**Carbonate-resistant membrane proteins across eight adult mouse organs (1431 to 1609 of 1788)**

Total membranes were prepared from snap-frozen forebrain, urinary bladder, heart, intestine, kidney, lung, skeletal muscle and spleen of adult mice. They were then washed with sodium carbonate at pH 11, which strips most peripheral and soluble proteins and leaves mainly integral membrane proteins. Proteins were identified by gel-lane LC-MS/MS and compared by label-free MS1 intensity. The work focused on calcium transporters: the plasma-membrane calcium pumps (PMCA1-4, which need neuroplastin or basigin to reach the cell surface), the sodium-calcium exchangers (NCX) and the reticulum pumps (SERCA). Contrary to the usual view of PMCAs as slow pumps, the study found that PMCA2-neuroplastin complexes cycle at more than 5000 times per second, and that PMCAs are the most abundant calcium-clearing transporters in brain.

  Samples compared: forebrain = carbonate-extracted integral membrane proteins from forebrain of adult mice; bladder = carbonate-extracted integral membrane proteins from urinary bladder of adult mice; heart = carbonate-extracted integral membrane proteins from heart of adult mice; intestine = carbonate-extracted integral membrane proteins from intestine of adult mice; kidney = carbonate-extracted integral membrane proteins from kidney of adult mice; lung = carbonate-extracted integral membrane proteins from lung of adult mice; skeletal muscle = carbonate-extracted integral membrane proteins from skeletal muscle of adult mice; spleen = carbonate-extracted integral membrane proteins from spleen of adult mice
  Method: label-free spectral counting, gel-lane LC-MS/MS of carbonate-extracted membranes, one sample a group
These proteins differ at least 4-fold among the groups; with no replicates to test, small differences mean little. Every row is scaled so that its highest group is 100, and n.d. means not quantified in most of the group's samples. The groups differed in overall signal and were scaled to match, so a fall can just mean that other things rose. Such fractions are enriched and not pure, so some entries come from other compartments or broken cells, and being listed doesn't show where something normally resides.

gene,name,forebrain,bladder,heart,intestine,kidney,lung,skeletal muscle,spleen
Dync1li1,Cytoplasmic dynein 1 light intermediate chain 1,100,46,n.d.,56,24,79,n.d.,28
Gstm5,Glutathione S-transferase Mu 5,100,15,n.d.,n.d.,8,13,n.d.,7
Sh3glb2,Endophilin-B2,100,n.d.,n.d.,n.d.,n.d.,13,n.d.,7
Pfkl,"ATP-dependent 6-phosphofructokinase, liver type",100,46,n.d.,n.d.,n.d.,46,n.d.,21
Adgrb1,Adhesion G protein-coupled receptor B1,100,n.d.,n.d.,n.d.,n.d.,n.d.,13,n.d.
Auh,"Methylglutaconyl-CoA hydratase, mitochondrial",100,8,24,n.d.,16,n.d.,25,n.d.
Bmpr2,Bone morphogenetic protein receptor type-2,100,n.d.,n.d.,n.d.,n.d.,86,n.d.,7
Cdh11,Cadherin-11,100,8,n.d.,8,n.d.,n.d.,n.d.,50
Gpr37l1,G-protein coupled receptor 37-like 1,100,n.d.,n.d.,n.d.,n.d.,n.d.,13,n.d.
Gphn,Gephyrin,100,n.d.,n.d.,n.d.,n.d.,n.d.,13,n.d.
Arpc1a,Actin-related protein 2/3 complex subunit 1A,100,31,n.d.,n.d.,8,26,n.d.,n.d.
Cct5,T-complex protein 1 subunit epsilon,100,69,12,24,48,86,n.d.,64
Gng2,Guanine nucleotide-binding protein G(I)/G(S)/G(O) subunit gamma-2,100,n.d.,12,8,n.d.,13,n.d.,35
Pdk3,"[Pyruvate dehydrogenase (acetyl-transferring)] kinase isozyme 3, mitochondrial",100,46,n.d.,n.d.,8,26,n.d.,n.d.
Cyrib,CYFIP-related Rac1 interactor B,100,8,n.d.,8,n.d.,26,n.d.,71
Ptprf,Receptor-type tyrosine-protein phosphatase F,100,31,n.d.,56,64,13,n.d.,n.d.
Dpysl5,Dihydropyrimidinase-related protein 5,100,n.d.,n.d.,n.d.,n.d.,13,n.d.,n.d.
Kif2a,Kinesin-like protein KIF2A,100,n.d.,n.d.,n.d.,n.d.,7,13,14
Slc30a1,Proton-coupled zinc antiporter SLC30A1,100,n.d.,n.d.,40,72,60,13,64
Ephb2,Ephrin type-B receptor 2,100,15,n.d.,48,8,n.d.,n.d.,7
Otub1,Ubiquitin thioesterase OTUB1,100,23,n.d.,n.d.,n.d.,26,n.d.,14
Wdr37,WD repeat-containing protein 37,100,8,n.d.,8,n.d.,26,n.d.,43
Pcyox1l,Prenylcysteine oxidase 1-like,100,31,n.d.,24,24,46,n.d.,14
Slc4a3,Anion exchange protein 3,100,n.d.,24,n.d.,n.d.,n.d.,n.d.,n.d.
Ssr1,Translocon-associated protein subunit alpha,9,31,12,73,24,27,38,100
H2-Aa,"H-2 class II histocompatibility antigen, A-B alpha chain",n.d.,31,12,97,16,60,13,100
Arpc4,Actin-related protein 2/3 complex subunit 4,27,31,n.d.,24,8,13,n.d.,100
Arf6,ADP-ribosylation factor 6,55,39,12,97,72,40,n.d.,100
Rps26,Small ribosomal subunit protein eS26,9,31,12,40,16,20,38,100
Pfn1,Profilin-1,18,93,n.d.,16,16,87,n.d.,100
Rps24,Small ribosomal subunit protein eS24,9,16,n.d.,16,8,13,13,100
Ankfy1,Rabankyrin-5,n.d.,16,n.d.,24,n.d.,27,n.d.,100
Hsdl1,Inactive hydroxysteroid dehydrogenase-like protein 1,64,70,37,32,24,73,64,100
Zc3hav1,Zinc finger CCCH-type antiviral protein 1,n.d.,n.d.,n.d.,16,n.d.,20,13,100
P2rx4,P2X purinoceptor 4,n.d.,39,12,49,40,47,25,100
Ly9,T-lymphocyte surface antigen Ly-9,n.d.,n.d.,n.d.,8,n.d.,7,n.d.,100
Arhgap25,Rho GTPase-activating protein 25,n.d.,8,n.d.,n.d.,n.d.,13,n.d.,100
Acot9,"Acyl-coenzyme A thioesterase 9, mitochondrial",92,70,n.d.,8,32,67,13,100
Elapor1,Endosome/lysosome-associated apoptosis and autophagy regulator 1,9,n.d.,n.d.,57,n.d.,100,n.d.,36
C5,Complement C5,9,n.d.,n.d.,n.d.,n.d.,100,n.d.,n.d.
F11r,Junctional adhesion molecule A,9,8,49,65,24,100,13,43
Diaph1,Protein diaphanous homolog 1,n.d.,23,n.d.,n.d.,n.d.,100,n.d.,36
Macf1,"Microtubule-actin cross-linking factor 1, isoforms 1/2/3/4",9,n.d.,12,8,n.d.,100,n.d.,71
Thbd,Thrombomodulin,n.d.,n.d.,12,8,n.d.,100,n.d.,21
Lss,Lanosterol synthase,n.d.,62,n.d.,89,16,100,n.d.,n.d.
Afg1l,AFG1-like ATPase,9,8,100,8,16,7,13,7
Acot2,"Acyl-coenzyme A thioesterase 2, mitochondrial",n.d.,80,100,8,25,48,52,22
Timm23,Mitochondrial import inner membrane translocase subunit Tim23,9,16,100,41,74,34,52,59
Ndufb1,NADH dehydrogenase [ubiquinone] 1 beta subcomplex subunit 1,38,24,100,25,41,7,65,29
Tln2,Talin-2,47,40,100,n.d.,16,21,78,n.d.
Cisd3,"CDGSH iron-sulfur domain-containing protein 3, mitochondrial",28,24,100,41,58,21,78,22
Timmdc1,"Complex I assembly factor TIMMDC1, mitochondrial",9,32,100,25,49,14,13,37
Mul1,Mitochondrial ubiquitin ligase activator of NFKB 1,19,16,100,17,25,7,26,7
Tmem177,Transmembrane protein 177,28,16,100,33,41,14,65,29
Ccdc127,Coiled-coil domain-containing protein 127,75,56,100,33,33,55,13,88
Cib1,Calcium and integrin-binding protein 1,n.d.,n.d.,n.d.,100,n.d.,14,n.d.,n.d.
Kiaa2013,Uncharacterized protein KIAA2013,n.d.,48,13,100,33,41,n.d.,59
Rer1,Protein RER1,38,64,13,100,99,55,26,44
Ergic2,Endoplasmic reticulum-Golgi intermediate compartment protein 2,n.d.,24,n.d.,100,50,27,n.d.,29
Tapbpl,Tapasin-related protein,n.d.,16,n.d.,100,n.d.,41,n.d.,59
Slc35d1,Nucleotide sugar transporter SLC35D1,n.d.,8,n.d.,100,75,14,n.d.,22
B4galt1,"Beta-1,4-galactosyltransferase 1",n.d.,16,n.d.,100,41,27,n.d.,44
Erbb2,Receptor tyrosine-protein kinase erbB-2,n.d.,n.d.,n.d.,100,8,7,n.d.,n.d.
Efnb1,Ephrin-B1,75,24,25,100,17,76,13,59
Qsox2,Sulfhydryl oxidase 2,n.d.,n.d.,n.d.,100,17,7,n.d.,74
Rpl21,Large ribosomal subunit protein eL21,19,80,25,100,33,62,39,22
Pex1,Peroxisomal ATPase PEX1,n.d.,n.d.,13,100,25,7,n.d.,n.d.
Pdzd8,PDZ domain-containing protein 8,38,8,n.d.,100,17,55,n.d.,22
Tgoln1,Trans-Golgi network integral membrane protein 1,28,48,13,100,58,76,n.d.,59
Amfr,E3 ubiquitin-protein ligase AMFR,9,n.d.,n.d.,100,66,34,n.d.,22
Mgat2,"Alpha-1,6-mannosyl-glycoprotein 2-beta-N-acetylglucosaminyltransferase",n.d.,40,n.d.,100,91,14,n.d.,66
Syvn1,E3 ubiquitin-protein ligase synoviolin,19,32,n.d.,100,25,34,13,52
Alg9,"Alpha-1,2-mannosyltransferase ALG9",9,16,13,100,17,48,13,44
Kcnj16,Inward rectifier potassium channel 16,n.d.,n.d.,n.d.,n.d.,100,n.d.,n.d.,7
Ndufaf1,"Complex I intermediate-associated protein 30, mitochondrial",n.d.,8,51,17,100,7,26,52
Tinag,Tubulointerstitial nephritis antigen-like,n.d.,n.d.,n.d.,17,100,21,n.d.,n.d.
Ca15,Carbonic anhydrase 15,n.d.,n.d.,13,n.d.,100,n.d.,n.d.,n.d.
Slc22a4,Solute carrier family 22 member 4,n.d.,n.d.,n.d.,17,100,n.d.,n.d.,7
Esam,Endothelial cell-selective adhesion molecule,n.d.,17,39,n.d.,9,100,n.d.,46
Gde1,Glycerophosphodiester phosphodiesterase 1,88,25,n.d.,78,60,100,55,n.d.
Lrrc8c,Volume-regulated anion channel subunit LRRC8C,79,8,13,17,n.d.,100,n.d.,69
Hpx,Hemopexin,n.d.,50,39,n.d.,17,100,55,n.d.
Rsu1,Ras suppressor protein 1,n.d.,75,n.d.,n.d.,n.d.,100,n.d.,23
Clu,Clusterin,98,58,91,9,26,100,n.d.,77
Cct8,T-complex protein 1 subunit theta,98,83,13,69,69,100,n.d.,92
Copb2,Coatomer subunit beta',n.d.,92,n.d.,43,9,100,n.d.,92
Cd93,Complement component C1q receptor,n.d.,n.d.,13,n.d.,n.d.,100,14,31
Septin2,Septin-2,98,100,13,n.d.,17,93,41,61
Pck2,"Phosphoenolpyruvate carboxykinase [GTP], mitochondrial",49,100,n.d.,n.d.,9,7,n.d.,69
Decr2,"Peroxisomal 2,4-dienoyl-CoA reductase [(3E)-enoyl-CoA-producing]",n.d.,100,n.d.,61,35,14,n.d.,15
Mccc2,"Methylcrotonoyl-CoA carboxylase beta chain, mitochondrial",10,100,39,n.d.,78,93,68,n.d.
Sec31a,Protein transport protein Sec31A,10,100,n.d.,52,17,86,n.d.,92
Tubb1,Tubulin beta-1 chain,n.d.,n.d.,n.d.,n.d.,n.d.,22,n.d.,100
Rps15a,Small ribosomal subunit protein uS8,30,33,13,35,35,29,27,100
Far1,Fatty acyl-CoA reductase 1,10,50,n.d.,17,95,57,n.d.,100
Rpsa,Small ribosomal subunit protein uS2,n.d.,59,13,52,17,65,27,100
Luc7l3,Luc7-like protein 3,10,n.d.,n.d.,9,n.d.,7,n.d.,100
Cd37,Leukocyte antigen CD37,n.d.,n.d.,n.d.,9,n.d.,14,n.d.,100
Mybbp1a,Myb-binding protein 1A,n.d.,17,n.d.,26,n.d.,n.d.,n.d.,100
Dnm2,Dynamin-2,49,59,n.d.,17,26,93,n.d.,100
Rpl24,Large ribosomal subunit protein eL24,20,59,53,52,69,57,69,100
Ehd3,EH domain-containing protein 3,99,n.d.,13,n.d.,69,7,n.d.,100
Rps14,Small ribosomal subunit protein uS11,n.d.,33,13,26,9,7,n.d.,100
Rasal3,RAS protein activator like-3,n.d.,8,n.d.,n.d.,n.d.,n.d.,n.d.,100
Tlr7,Toll-like receptor 7,n.d.,8,n.d.,n.d.,n.d.,n.d.,n.d.,100
Plek,Pleckstrin,n.d.,n.d.,n.d.,n.d.,n.d.,7,n.d.,100
Fth1,Ferritin heavy chain,49,42,13,9,n.d.,22,82,100
Hip1,Huntingtin-interacting protein 1,n.d.,8,n.d.,n.d.,n.d.,43,n.d.,100
Acap1,"Arf-GAP with coiled-coil, ANK repeat and PH domain-containing protein 1",20,n.d.,n.d.,n.d.,n.d.,n.d.,14,100
Stx6,Syntaxin-6,100,34,n.d.,53,9,36,n.d.,47
Gfra2,GDNF family receptor alpha-2,100,n.d.,n.d.,n.d.,n.d.,7,n.d.,94
Mrs2,"Magnesium transporter MRS2 homolog, mitochondrial",100,17,13,44,70,22,n.d.,78
Slc9a6,Sodium/hydrogen exchanger 6,100,17,13,9,35,29,14,31
Ca2,Carbonic anhydrase 2,100,8,40,n.d.,88,80,n.d.,55
Dlg3,Disks large homolog 3,100,n.d.,n.d.,9,n.d.,n.d.,n.d.,8
Lrrc57,Leucine-rich repeat-containing protein 57,100,25,27,62,18,51,14,39
Qdpr,Dihydropteridine reductase,100,17,n.d.,n.d.,9,22,n.d.,31
Lrrtm4,Leucine-rich repeat transmembrane neuronal protein 4,100,n.d.,n.d.,n.d.,n.d.,n.d.,n.d.,8
Gpd1l,Glycerol-3-phosphate dehydrogenase 1-like protein,100,25,n.d.,18,n.d.,22,n.d.,47
Sema7a,Semaphorin-7A,100,n.d.,n.d.,9,n.d.,22,n.d.,8
Git1,ARF GTPase-activating protein GIT1,100,n.d.,n.d.,n.d.,n.d.,44,n.d.,16
Slc20a2,Sodium-dependent phosphate transporter 2,100,n.d.,67,n.d.,n.d.,n.d.,28,16
Sptbn4,Spectrin beta chain,100,n.d.,13,n.d.,n.d.,n.d.,n.d.,n.d.
Tdrkh,Tudor and KH domain-containing protein,100,8,n.d.,n.d.,n.d.,n.d.,n.d.,31
Rab15,Ras-related protein Rab-15,100,8,n.d.,9,n.d.,n.d.,n.d.,n.d.
Slc20a1,Sodium-dependent phosphate transporter 1,100,n.d.,n.d.,18,n.d.,n.d.,n.d.,16
Pnpla7,Patatin-like phospholipase domain-containing protein 7,n.d.,n.d.,n.d.,n.d.,18,n.d.,100,n.d.
Ahnak2,AHNAK nucleoprotein 2,n.d.,87,n.d.,n.d.,n.d.,22,100,n.d.
Cox20,"Cytochrome c oxidase assembly protein COX20, mitochondrial",21,44,96,54,72,30,100,40
Gosr2,Golgi SNAP receptor complex member 2,31,35,14,100,54,67,57,64
Klc4,Kinesin light chain 4,n.d.,9,n.d.,100,n.d.,15,n.d.,8
Gng12,Guanine nucleotide-binding protein G(I)/G(S)/G(O) subunit gamma-12,51,35,27,100,90,15,14,40
Cers2,Ceramide synthase 2,21,44,14,100,90,90,n.d.,72
Dsc2,Desmocollin-2,n.d.,n.d.,14,100,n.d.,n.d.,n.d.,n.d.
Use1,Vesicle transport protein USE1,n.d.,61,14,100,18,67,14,56
Cers6,Ceramide synthase 6,21,35,n.d.,100,63,30,n.d.,32
Pycr3,Pyrroline-5-carboxylate reductase 3,21,9,n.d.,100,n.d.,15,n.d.,n.d.
Pkp3,Plakophilin-3,10,17,n.d.,100,n.d.,7,n.d.,n.d.
Tmem41b,Transmembrane protein 41B,10,9,n.d.,100,n.d.,22,n.d.,n.d.
Erlec1,Endoplasmic reticulum lectin 1,72,44,14,100,63,45,n.d.,32
Anks4b,Ankyrin repeat and SAM domain-containing protein 4B,n.d.,n.d.,n.d.,18,100,n.d.,n.d.,n.d.
Lmtk2,Serine/threonine-protein kinase LMTK2,52,9,n.d.,n.d.,100,15,n.d.,n.d.
Pxmp4,Peroxisomal membrane protein 4,n.d.,9,n.d.,37,100,53,n.d.,16
Arl6ip1,ADP-ribosylation factor-like protein 6-interacting protein 1,72,61,n.d.,55,100,45,14,24
Slc5a3,Sodium/myo-inositol cotransporter,10,n.d.,n.d.,n.d.,100,n.d.,n.d.,n.d.
Atp6v1c2,V-type proton ATPase subunit C 2,n.d.,n.d.,n.d.,n.d.,100,15,n.d.,n.d.
Egf,Pro-epidermal growth factor,n.d.,9,n.d.,n.d.,100,n.d.,n.d.,n.d.
Fah,Fumarylacetoacetase,n.d.,n.d.,n.d.,n.d.,100,8,n.d.,n.d.
Emp2,Epithelial membrane protein 2,11,27,42,9,19,100,44,33
Reck,Reversion-inducing cysteine-rich protein with Kazal motifs,n.d.,18,n.d.,n.d.,n.d.,100,n.d.,16
Cav2,Caveolin-2,n.d.,45,70,28,28,100,73,25
Cd34,Hematopoietic progenitor cell antigen CD34,42,90,70,28,28,100,73,25
Cyfip1,Cytoplasmic FMR1-interacting protein 1,63,81,n.d.,28,9,100,n.d.,74
Itgb2l,Integrin beta-2-like protein,11,n.d.,n.d.,n.d.,n.d.,100,n.d.,66
Thbs1,Thrombospondin-1,n.d.,n.d.,14,n.d.,n.d.,100,n.d.,82
Acap2,"Arf-GAP with coiled-coil, ANK repeat and PH domain-containing protein 2",11,n.d.,n.d.,n.d.,n.d.,100,n.d.,8
Gucy1b1,Guanylate cyclase soluble subunit beta-1,74,n.d.,n.d.,n.d.,n.d.,100,n.d.,8
Rps19,Small ribosomal subunit protein eS19,21,91,57,57,38,23,45,100
Rpl38,Large ribosomal subunit protein eL38,21,18,14,47,19,23,15,100
Prkd2,Serine/threonine-protein kinase D2,n.d.,9,n.d.,n.d.,n.d.,47,n.d.,100
Atic,Bifunctional purine biosynthesis protein ATIC,n.d.,91,n.d.,19,n.d.,62,n.d.,100
Alyref,THO complex subunit 4,n.d.,9,n.d.,n.d.,n.d.,8,n.d.,100
Gimap5,GTPase IMAP family member 5,n.d.,n.d.,n.d.,19,n.d.,31,n.d.,100
Tmem97,Sigma intracellular receptor 2,n.d.,n.d.,n.d.,19,n.d.,8,n.d.,100
Gcn1,Stalled ribosome sensor GCN1,11,36,n.d.,47,n.d.,n.d.,n.d.,100
Tgfb1,Transforming growth factor beta-1 proprotein,n.d.,n.d.,n.d.,n.d.,n.d.,8,n.d.,100
Rps10,Small ribosomal subunit protein eS10,11,27,14,19,9,n.d.,15,100
Gimap7,"GTPase, IMAP family member 7",n.d.,n.d.,n.d.,n.d.,n.d.,n.d.,15,100
Slc29a1,Equilibrative nucleoside transporter 1,11,45,71,38,9,78,30,100
Etf1,Eukaryotic peptide chain release factor subunit 1,n.d.,18,n.d.,57,n.d.,8,15,100
Bin2,Bridging integrator 2,n.d.,n.d.,14,n.d.,n.d.,62,n.d.,100
Glipr2,Golgi-associated plant pathogenesis-related protein 1,n.d.,18,n.d.,9,n.d.,62,15,100
Stat1,Signal transducer and activator of transcription 1,n.d.,n.d.,n.d.,n.d.,n.d.,23,n.d.,100
Plcg2,"1-phosphatidylinositol 4,5-bisphosphate phosphodiesterase gamma-2",n.d.,9,n.d.,n.d.,n.d.,8,n.d.,100
Eif3a,Eukaryotic translation initiation factor 3 subunit A,n.d.,91,n.d.,9,n.d.,78,n.d.,100
Fads2,Acyl-CoA 6-desaturase,43,100,n.d.,57,94,47,n.d.,8
Lemd2,LEM domain-containing protein 2,n.d.,100,14,66,38,39,89,50
Cox7a2l,"Cytochrome c oxidase subunit 7A2-like, mitochondrial",32,36,100,38,38,23,30,17
Dnajc19,Mitochondrial import inner membrane translocase subunit TIM14,43,36,100,47,94,23,75,67